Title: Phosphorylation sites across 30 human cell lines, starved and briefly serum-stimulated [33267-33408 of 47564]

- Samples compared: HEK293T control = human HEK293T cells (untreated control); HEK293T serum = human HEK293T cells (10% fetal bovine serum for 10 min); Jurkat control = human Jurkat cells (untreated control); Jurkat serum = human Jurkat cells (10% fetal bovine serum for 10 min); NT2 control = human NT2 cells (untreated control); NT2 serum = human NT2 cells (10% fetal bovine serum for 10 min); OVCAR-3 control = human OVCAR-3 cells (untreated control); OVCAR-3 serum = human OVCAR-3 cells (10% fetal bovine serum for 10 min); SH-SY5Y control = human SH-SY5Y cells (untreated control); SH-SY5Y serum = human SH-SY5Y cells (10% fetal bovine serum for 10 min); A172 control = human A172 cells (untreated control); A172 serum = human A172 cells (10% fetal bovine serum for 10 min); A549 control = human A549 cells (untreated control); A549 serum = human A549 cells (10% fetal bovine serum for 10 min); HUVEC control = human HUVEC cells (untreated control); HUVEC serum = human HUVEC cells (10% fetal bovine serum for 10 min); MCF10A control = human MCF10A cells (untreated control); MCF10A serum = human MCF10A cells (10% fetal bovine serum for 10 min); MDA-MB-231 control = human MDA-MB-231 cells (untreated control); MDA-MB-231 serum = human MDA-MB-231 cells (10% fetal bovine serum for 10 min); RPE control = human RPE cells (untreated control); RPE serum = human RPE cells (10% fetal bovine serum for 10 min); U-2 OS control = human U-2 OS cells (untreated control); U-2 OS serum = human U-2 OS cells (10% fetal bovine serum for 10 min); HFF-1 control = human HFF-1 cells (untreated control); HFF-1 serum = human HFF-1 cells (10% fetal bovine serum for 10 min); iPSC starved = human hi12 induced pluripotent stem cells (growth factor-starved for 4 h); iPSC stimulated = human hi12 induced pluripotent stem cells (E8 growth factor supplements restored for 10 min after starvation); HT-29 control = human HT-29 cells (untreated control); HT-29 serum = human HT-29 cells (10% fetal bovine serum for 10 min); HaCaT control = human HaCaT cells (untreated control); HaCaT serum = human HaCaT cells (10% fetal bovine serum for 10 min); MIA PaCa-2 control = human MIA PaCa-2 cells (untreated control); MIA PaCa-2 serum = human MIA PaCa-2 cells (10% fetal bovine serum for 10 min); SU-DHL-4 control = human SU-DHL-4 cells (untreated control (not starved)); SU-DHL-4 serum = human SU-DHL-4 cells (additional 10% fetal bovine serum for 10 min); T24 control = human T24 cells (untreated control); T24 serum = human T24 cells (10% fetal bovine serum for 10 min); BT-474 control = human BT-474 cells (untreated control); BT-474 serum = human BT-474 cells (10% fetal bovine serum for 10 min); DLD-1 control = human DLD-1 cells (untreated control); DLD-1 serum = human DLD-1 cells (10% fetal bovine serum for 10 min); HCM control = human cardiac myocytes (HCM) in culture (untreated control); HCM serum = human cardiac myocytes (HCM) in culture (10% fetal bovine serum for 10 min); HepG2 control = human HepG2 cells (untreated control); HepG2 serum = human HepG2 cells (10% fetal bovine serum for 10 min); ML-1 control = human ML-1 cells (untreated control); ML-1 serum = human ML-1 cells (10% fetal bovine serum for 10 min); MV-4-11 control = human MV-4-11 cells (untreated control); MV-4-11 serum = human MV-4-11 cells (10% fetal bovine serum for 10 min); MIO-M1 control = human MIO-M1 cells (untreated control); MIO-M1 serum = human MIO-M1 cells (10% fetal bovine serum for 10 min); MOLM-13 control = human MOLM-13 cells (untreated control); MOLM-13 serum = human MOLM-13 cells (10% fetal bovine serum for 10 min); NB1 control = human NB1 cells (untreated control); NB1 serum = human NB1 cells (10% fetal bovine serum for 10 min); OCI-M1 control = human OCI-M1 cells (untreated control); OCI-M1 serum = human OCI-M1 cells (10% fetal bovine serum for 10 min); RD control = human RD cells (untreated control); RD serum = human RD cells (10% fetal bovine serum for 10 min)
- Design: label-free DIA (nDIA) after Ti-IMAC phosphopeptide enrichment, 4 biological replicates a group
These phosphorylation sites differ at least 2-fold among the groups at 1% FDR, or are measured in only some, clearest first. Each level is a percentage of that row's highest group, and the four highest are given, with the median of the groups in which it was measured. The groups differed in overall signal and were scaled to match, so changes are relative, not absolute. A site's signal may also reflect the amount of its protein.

Gene	Site	Protein id	Levels
PHLDB1	S506	Q86UU1	HCM serum (100), HCM control (2)
MAP1A	S527	P78559	A172 serum (100), A172 control (84), U-2 OS serum (51), Jurkat serum (48), median of 18 (10)
COL1A1	S176	P02452	HFF-1 control (100), HFF-1 serum (89), HCM serum (6), HCM control (5)
LASP1	Y186	Q14847	BT-474 control (100), SU-DHL-4 control (57), SU-DHL-4 serum (57), BT-474 serum (2)
CDK13	S348	Q14004	SU-DHL-4 serum (100), SU-DHL-4 control (56), DLD-1 control (8), DLD-1 serum (<1)
LILRB1	S576	Q8NHL6	MV-4-11 serum (100), MV-4-11 control (93), MOLM-13 serum (8), MOLM-13 control (6)
ATAD5	S621	Q96QE3	SH-SY5Y serum (100), NT2 serum (76), MV-4-11 serum (75), MOLM-13 serum (67), median of 20 (42)
DOCK2	T1797	Q92608	SU-DHL-4 control (100), SU-DHL-4 serum (47), OCI-M1 control (22), MV-4-11 control (12), median of 8 (8)
BCL11A	S627	Q9H165	HaCaT control (100), HaCaT serum (36), Jurkat serum (10), SH-SY5Y serum (4), median of 6 (4)
NID2	S214	Q14112	HFF-1 serum (100), HCM serum (96), HFF-1 control (85), HCM control (84), median of 6 (84)
KCNK10	S439	P57789	MV-4-11 control (100), MV-4-11 serum (98), HaCaT control (3), HaCaT serum (2)
TADA2A	S350	O75478	MDA-MB-231 control (100), Jurkat control (90), Jurkat serum (84), HEK293T serum (54), median of 18 (33)
MAVS	S408	Q7Z434	A549 serum (100), A549 control (96), T24 serum (70), BT-474 serum (58), median of 8 (31)
ARHGAP32	Y1788	A7KAX9	DLD-1 control (100), DLD-1 serum (80), MCF10A control (45), MCF10A serum (34), median of 12 (17)
HLA-E	S357	P13747	MV-4-11 control (100), MV-4-11 serum (87), OCI-M1 serum (70), OCI-M1 control (40), median of 14 (16)
RELCH	T168	Q9P260	HT-29 control (100), MCF10A serum (91), MCF10A control (79), RD control (62), median of 12 (44)
SYNM	Y1074	O15061	MIO-M1 serum (100), ML-1 control (50), ML-1 serum (40), RPE control (16), median of 10 (5)
RALGAPB	S1453	Q86X10	OCI-M1 serum (100), HUVEC serum (42), SH-SY5Y control (26), HepG2 serum (13), median of 18 (9)
ZDHHC14	S473	Q8IZN3	MIA PaCa-2 control (100), HepG2 control (47), NB1 control (44), MDA-MB-231 control (41), median of 18 (18)
SRCAP	S1859	Q6ZRS2	HEK293T control (100), HepG2 serum (83), HT-29 control (83), HT-29 serum (81), median of 60 (45)
ZNF845	S146	Q96IR2	OCI-M1 serum (100), OCI-M1 control (96), T24 control (10), T24 serum (2)
SPATA18	S507	Q8TC71	HFF-1 control (100), HCM control (90), HCM serum (50), MCF10A control (46), median of 10 (33)
OBSL1	S25	O75147	MDA-MB-231 control (100), MDA-MB-231 serum (98), U-2 OS serum (13), U-2 OS control (4), median of 6 (4)
AHNAK2	S2509	Q8IVF2	HFF-1 control (100), HCM serum (84), HFF-1 serum (64), HCM control (39), median of 12 (15)
SARG	S508	Q9BW04	MCF10A serum (100), MCF10A control (74), HT-29 serum (63), HaCaT serum (29), median of 10 (14)
SPAST	S207	Q9UBP0	Jurkat control (100), Jurkat serum (71), SU-DHL-4 control (23), SU-DHL-4 serum (18), median of 12 (10)
DCP1B	S227	Q8IZD4	NT2 serum (100), NT2 control (74), ML-1 serum (37), HepG2 serum (29), median of 24 (11)
TCF20	T421	Q9UGU0	Jurkat serum (100), SH-SY5Y control (49), SH-SY5Y serum (29), Jurkat control (1)
SYNPO2	Y840	Q9UMS6	HFF-1 serum (100), HCM serum (98), HCM control (32), RD serum (30), median of 8 (21)
LRFN1	S716	Q9P244	HEK293T serum (100), MIA PaCa-2 serum (83), OVCAR-3 control (57), OCI-M1 serum (49), median of 10 (43)
SAFB	S24	Q15424	HEK293T serum (100), A549 serum (85), HT-29 serum (82), HUVEC control (74), median of 60 (43)
REEP3	S187	Q6NUK4	MCF10A serum (100), RPE serum (39), DLD-1 serum (35), MCF10A control (9), median of 8 (8)
TACC2	S2088	O95359	HaCaT serum (100), NT2 serum (87), RD control (72), HaCaT control (67), median of 12 (43)
UVRAG	S482	Q9P2Y5	ML-1 serum (100), MIO-M1 control (76), MDA-MB-231 serum (52), MDA-MB-231 control (44), median of 8 (12)
GAMT	S17	Q14353	HepG2 serum (100), HepG2 control (66), HCM serum (19), MV-4-11 serum (17), median of 10 (8)
STXBP4	S12	Q6ZWJ1	HEK293T control (100), HEK293T serum (<1)
BCR	S197	P11274	HFF-1 control (100), HFF-1 serum (<1)
PDCD6IP	Y319	Q8WUM4	SU-DHL-4 control (100), SU-DHL-4 serum (86), MV-4-11 serum (75), MV-4-11 control (48), median of 8 (5)
CAAP1	S96	Q9H8G2	NT2 control (100), NT2 serum (66), MV-4-11 control (22), MV-4-11 serum (16), median of 6 (16)
EIF3A	S225	Q14152	SU-DHL-4 control (100), iPSC starved (38), MV-4-11 serum (33), SU-DHL-4 serum (30), median of 8 (23)
ARID3B	S310	Q8IVW6	iPSC stimulated (100), iPSC starved (<1)
ZC3H12D	S336	A2A288	SU-DHL-4 serum (100), SU-DHL-4 control (86), MOLM-13 serum (62), MOLM-13 control (61), median of 8 (41)
SYCE2	S140	Q6PIF2	MV-4-11 serum (100), MV-4-11 control (91), OCI-M1 serum (72), Jurkat serum (67), median of 12 (27)
MISP	S397	Q8IVT2	DLD-1 control (100), A549 control (55), A172 control (41), OVCAR-3 control (33), median of 14 (19)
SLC9A7	S695	Q96T83	SU-DHL-4 control (100), HaCaT control (66), SU-DHL-4 serum (55), HaCaT serum (2)
TTN	S33203	Q8WZ42	RD control (100), RD serum (87), HCM control (2), HCM serum (1)
SETD1A	S470	O15047	RD control (100), RD serum (99), MOLM-13 control (58), Jurkat serum (54), median of 32 (27)
PSMC1	Y439	P62191	BT-474 control (100), BT-474 serum (68), OVCAR-3 serum (4), OVCAR-3 control (4)
IGF2BP3	T249	O00425	SU-DHL-4 control (100), SU-DHL-4 serum (75), HepG2 serum (72), HepG2 control (64), median of 6 (64)
AHNAK2	S1583 and/or S2573 and/or S2903	Q8IVF2	MIO-M1 serum (100), ML-1 control (71), ML-1 serum (50), MIO-M1 control (32), median of 28 (25)
IMUP	S37	Q9GZP8	OVCAR-3 control (100), OVCAR-3 serum (98), T24 control (79), A172 serum (75), median of 22 (27)
INCENP	T498	Q9NQS7	T24 control (100), BT-474 serum (97), BT-474 control (84), HaCaT serum (75), median of 16 (24)
CASP8AP2	S20	Q9UKL3	Jurkat serum (100), MOLM-13 serum (68), MOLM-13 control (67), Jurkat control (55), median of 24 (16)
EGFR	T993	P00533	MDA-MB-231 serum (100), MDA-MB-231 control (68), MCF10A serum (62), MCF10A control (3)
CARMIL1	S1080	Q5VZK9	OVCAR-3 control (100), HT-29 control (39), T24 control (35), ML-1 serum (25), median of 12 (14)
DROSHA	S373	Q9NRR4	HaCaT control (100), SU-DHL-4 control (94), SU-DHL-4 serum (85), Jurkat control (75), median of 18 (24)
DACH1	S390	Q9UI36	MOLM-13 serum (100), MOLM-13 control (98), HEK293T control (16), SH-SY5Y control (9), median of 6 (9)
MARK2	S366	Q7KZI7	BT-474 serum (100), BT-474 control (48), SU-DHL-4 serum (34), MCF10A control (32), median of 8 (23)
PAICS	S276	P22234	SU-DHL-4 serum (100), SU-DHL-4 control (75), HCM control (69), MV-4-11 serum (61), median of 16 (45)
BRD3	T15	Q15059	HaCaT serum (100), HFF-1 serum (94), RPE serum (81), iPSC stimulated (78), median of 14 (52)
MCM4	S26	P33991	NT2 control (100), HEK293T control (78), MOLM-13 control (75), NT2 serum (72), median of 44 (27)
BICDL2	S349	A1A5D9	HaCaT control (100), HaCaT serum (68), MCF10A control (3), MCF10A serum (<1)
SGK1	S78	O00141	HUVEC serum (100), HUVEC control (96), MIA PaCa-2 serum (16), HFF-1 serum (13), median of 8 (9)
MCF2L	T972	O15068	U-2 OS serum (100), OCI-M1 control (11), U-2 OS control (9), OCI-M1 serum (1)
MKI67	S1115	P46013	OCI-M1 serum (100), SH-SY5Y serum (90), SU-DHL-4 serum (76), iPSC stimulated (74), median of 20 (16)
DENND1C	S464	Q8IV53	MV-4-11 serum (100), MV-4-11 control (88), MOLM-13 control (6), MOLM-13 serum (4)
PIK3R5	S581	Q8WYR1	MV-4-11 control (100), MV-4-11 serum (98), MOLM-13 control (28), MOLM-13 serum (28), median of 8 (15)
SHANK2	S1185	Q9UPX8	BT-474 serum (100), BT-474 control (83), NB1 control (53), iPSC stimulated (44), median of 10 (31)
ITGB3	T777	P05106	HCM serum (100), HCM control (99), ML-1 control (37), ML-1 serum (31), median of 6 (31)
CASP8AP2	S1383	Q9UKL3	MOLM-13 serum (100), MOLM-13 control (93), MV-4-11 control (81), MV-4-11 serum (1)
E2F8	S664	A0AVK6	SU-DHL-4 control (100), SU-DHL-4 serum (81), SH-SY5Y control (21), T24 control (13), median of 10 (9)
AKT1S1	S88	Q96B36	A172 control (100), A172 serum (95), MIA PaCa-2 serum (69), HUVEC serum (64), median of 60 (27)
NUMBL	S313	Q9Y6R0	HCM control (100), ML-1 control (63), MDA-MB-231 control (55), HCM serum (27), median of 18 (15)
ACBD3	S54	Q9H3P7	BT-474 serum (100), A172 control (84), BT-474 control (83), A172 serum (69), median of 50 (24)
IRF2BP2	S293	Q7Z5L9	MOLM-13 control (100), MOLM-13 serum (96), OCI-M1 serum (92), OCI-M1 control (89), median of 18 (16)
KIDINS220	T1679	Q9ULH0	NB1 control (100), NB1 serum (98), SH-SY5Y control (56), MIO-M1 control (22), median of 8 (21)
DNMBP	S540	Q6XZF7	SU-DHL-4 serum (100), SU-DHL-4 control (57), T24 control (3), T24 serum (2)
SF3A2	S13	Q15428	SU-DHL-4 serum (100), SU-DHL-4 control (100), HaCaT control (96), HaCaT serum (86), median of 14 (53)
CTNND2	Y311	Q9UQB3	BT-474 serum (100), BT-474 control (95), NB1 control (6), NB1 serum (2)
GTSE1	S247	Q9NYZ3	OVCAR-3 serum (100), OVCAR-3 control (97), DLD-1 serum (60), BT-474 serum (13), median of 8 (7)
CFAP97	S330	Q9P2B7	OCI-M1 control (100), HCM serum (99), MIO-M1 serum (77), MCF10A control (72), median of 12 (35)
USP54	S674	Q70EL1	HFF-1 serum (100), MV-4-11 control (92), MV-4-11 serum (75), iPSC starved (68), median of 6 (68)
GLIS1	S460	Q8NBF1	RPE serum (100), HFF-1 serum (65), RPE control (31), HCM serum (18), median of 6 (18)
CLDN12	S228	P56749	iPSC starved (100), DLD-1 control (71), HepG2 control (58), MDA-MB-231 control (55), median of 12 (42)
ADCY9	S1257	O60503	HCM serum (100), HFF-1 serum (64), HFF-1 control (63), ML-1 serum (62), median of 8 (15)
GPI	T215	P06744	RD serum (100), RD control (69), HT-29 serum (43), HT-29 control (32), median of 8 (29)
KARS1	S470	Q15046	OCI-M1 control (100), OCI-M1 serum (81), HepG2 serum (73), HepG2 control (73), median of 14 (45)
SYT6	Y190	Q5T7P8	NT2 serum (100), iPSC stimulated (94), iPSC starved (55), NT2 control (53), median of 10 (6)
IGFBP5	S179	P24593	BT-474 control (100), HFF-1 serum (90), HFF-1 control (79), BT-474 serum (75), median of 8 (46)
ARMC1	T138	Q9NVT9	MIO-M1 serum (100), ML-1 serum (65), MIO-M1 control (33), OCI-M1 control (12), median of 10 (5)
HPS6	S663	Q86YV9	OCI-M1 serum (100), OCI-M1 control (<1)
CDT1	S391	Q9H211	HEK293T serum (100), MV-4-11 serum (42), Jurkat control (31), MV-4-11 control (20), median of 18 (14)
FAM8A1	T195	Q9UBU6	HCM serum (100), HCM control (<1)
ADGRB3	S751	O60242	NB1 serum (100), NB1 control (98), HEK293T control (6), HEK293T serum (3)
AFAP1	Y353	Q8N556	MIO-M1 serum (100), NB1 serum (95), MIA PaCa-2 control (82), SH-SY5Y serum (51), median of 14 (15)
DSG2	T730	Q14126	HaCaT control (100), HaCaT serum (74), MCF10A serum (19), MCF10A control (10), median of 6 (10)
PHLDB2	S186	Q86SQ0	HEK293T serum (100), HaCaT control (38), HaCaT serum (22), HEK293T control (<1)
ELOB	T74	Q15370	OCI-M1 control (100), OCI-M1 serum (64), SU-DHL-4 serum (19), SU-DHL-4 control (6), median of 6 (6)
UFL1	S778	O94874	MOLM-13 serum (100), MOLM-13 control (80), OCI-M1 serum (12), OCI-M1 control (<1)
SLC26A2	S35	P50443	ML-1 control (100), ML-1 serum (54), RPE control (43), RPE serum (15), median of 6 (15)
ZC3H13	S1014	Q5T200	SU-DHL-4 serum (100), SU-DHL-4 control (52), HEK293T control (23), Jurkat control (22), median of 14 (8)
TEX2	S165	Q8IWB9	Jurkat control (100), Jurkat serum (56), NT2 control (6), NT2 serum (4)
GATA6	T62	Q92908	DLD-1 control (100), DLD-1 serum (79), HepG2 serum (30), HepG2 control (22), median of 8 (8)
RBMX	S337	P38159	HaCaT serum (100), T24 serum (45), T24 control (30), Jurkat control (28), median of 6 (28)
PA2G4	S90	Q9UQ80	SU-DHL-4 control (100), SU-DHL-4 serum (59), Jurkat serum (53), MOLM-13 control (53), median of 8 (32)
TOM1L2	T401	Q6ZVM7	HFF-1 serum (100), OVCAR-3 serum (81), HaCaT serum (73), HUVEC serum (73), median of 12 (22)
TTLL12	S426	Q14166	SU-DHL-4 serum (100), SU-DHL-4 control (83), HaCaT control (8), HaCaT serum (2)
MAPK6	Y453	Q16659	MCF10A control (100), OCI-M1 control (15), MCF10A serum (12), OCI-M1 serum (11), median of 6 (11)
LIMK2	T505	P53671	HUVEC serum (100), RPE serum (66), HUVEC control (8), RPE control (6), median of 8 (4)
PSMB1	S68	P20618	A549 control (100), A549 serum (97), NT2 control (89), HepG2 serum (81), median of 54 (33)
ARHGEF5	S184	Q12774	OVCAR-3 serum (100), OVCAR-3 control (42), HaCaT serum (20), DLD-1 control (18), median of 8 (17)
CDR2L	Y220	Q86X02	RD control (100), RD serum (73), HCM serum (60), HCM control (44), median of 6 (44)
G2E3	S320	Q7L622	iPSC starved (100), iPSC stimulated (80), BT-474 control (66), BT-474 serum (54), median of 20 (17)
KANK1	S242	Q14678	MIO-M1 control (100), HFF-1 control (98), MCF10A control (95), HUVEC control (95), median of 38 (31)
MSANTD7	S212	A0A1W2PQ72	HEK293T serum (100), OCI-M1 control (83), Jurkat serum (76), OCI-M1 serum (70), median of 8 (11)
ABCF1	S105	Q8NE71	HUVEC control (100), HUVEC serum (41), A172 control (38), A549 serum (33), median of 16 (24)
SIPA1L1	S181	O43166	U-2 OS control (100), U-2 OS serum (1)
LNPK	T179	Q9C0E8	U-2 OS serum (100), U-2 OS control (<1)
AMBRA1	S394	Q9C0C7	U-2 OS control (100), T24 control (50), OVCAR-3 control (47), HaCaT serum (42), median of 16 (25)
TCF7L1	S467	Q9HCS4	iPSC starved (100), iPSC stimulated (69), NT2 serum (40), RD control (26), median of 6 (26)
NOTCH3	S2117	Q9UM47	HCM control (100), HCM serum (93), HFF-1 serum (18), HFF-1 control (2)
GPN1	S312	Q9HCN4	Jurkat serum (100), MDA-MB-231 control (68), MDA-MB-231 serum (67), RD serum (55), median of 18 (27)
KRT18	T302	P05783	A549 serum (100), A549 control (92), OVCAR-3 serum (71), OVCAR-3 control (65), median of 6 (65)
LIMCH1	S469	Q9UPQ0	T24 control (100), T24 serum (<1)
CRYBG2	S972	Q8N1P7	DLD-1 control (100), DLD-1 serum (96), MCF10A control (9), MCF10A serum (1)
SNX20	S9	Q7Z614	MV-4-11 serum (100), MV-4-11 control (98), MOLM-13 control (51), MOLM-13 serum (50), median of 6 (50)
ADAM22	S812	Q9P0K1	NB1 serum (100), SH-SY5Y control (91), SH-SY5Y serum (68), NB1 control (50), median of 8 (38)
ARID5B	S264	Q14865	HaCaT serum (100), SU-DHL-4 serum (86), SU-DHL-4 control (83), HaCaT control (39), median of 6 (39)
ZNF638	S1490	Q14966	HepG2 serum (100), NT2 control (98), NT2 serum (80), U-2 OS control (69), median of 10 (33)
EPN3	S512	Q9H201	BT-474 control (100), BT-474 serum (88), OVCAR-3 control (15), OVCAR-3 serum (1)
AKAP12	S644	Q02952	T24 serum (100), OVCAR-3 serum (72), OVCAR-3 control (40), T24 control (2)
DOK1	Y315	Q99704	U-2 OS serum (100), U-2 OS control (83), MDA-MB-231 control (11), MV-4-11 control (10), median of 6 (10)
TET3	S1514	O43151	MOLM-13 control (100), MOLM-13 serum (73), MV-4-11 serum (61), Jurkat serum (49), median of 10 (43)
FAM169A	S361	Q9Y6X4	HepG2 serum (100), HepG2 control (94), HEK293T control (5), DLD-1 serum (3), median of 6 (3)
PLEKHA8	S210	Q96JA3	RD control (100), RD serum (87), ML-1 control (40), ML-1 serum (27), median of 8 (24)
NUFIP2	S586	Q7Z417	DLD-1 serum (100), MCF10A serum (66), ML-1 serum (57), ML-1 control (7), median of 6 (7)
MAP3K20	S587	Q9NYL2	MCF10A serum (100), MCF10A control (75), U-2 OS control (68), A549 serum (52), median of 16 (27)
CEFIP	S816	Q711Q0	SU-DHL-4 control (100), SU-DHL-4 serum (59), RD serum (7), RD control (4)
ADARB1	T304	P78563	MOLM-13 serum (100), T24 control (94), MOLM-13 control (86), Jurkat control (84), median of 20 (18)
NCOR2	T1750	Q9Y618	ML-1 serum (100), T24 control (27), HT-29 serum (21), ML-1 control (11), median of 10 (8)
WDTC1	S507	Q8N5D0	MCF10A serum (100), MCF10A control (2)
IRF8	S162	Q02556	SU-DHL-4 control (100), SU-DHL-4 serum (97), MV-4-11 control (22), MV-4-11 serum (15), median of 6 (15)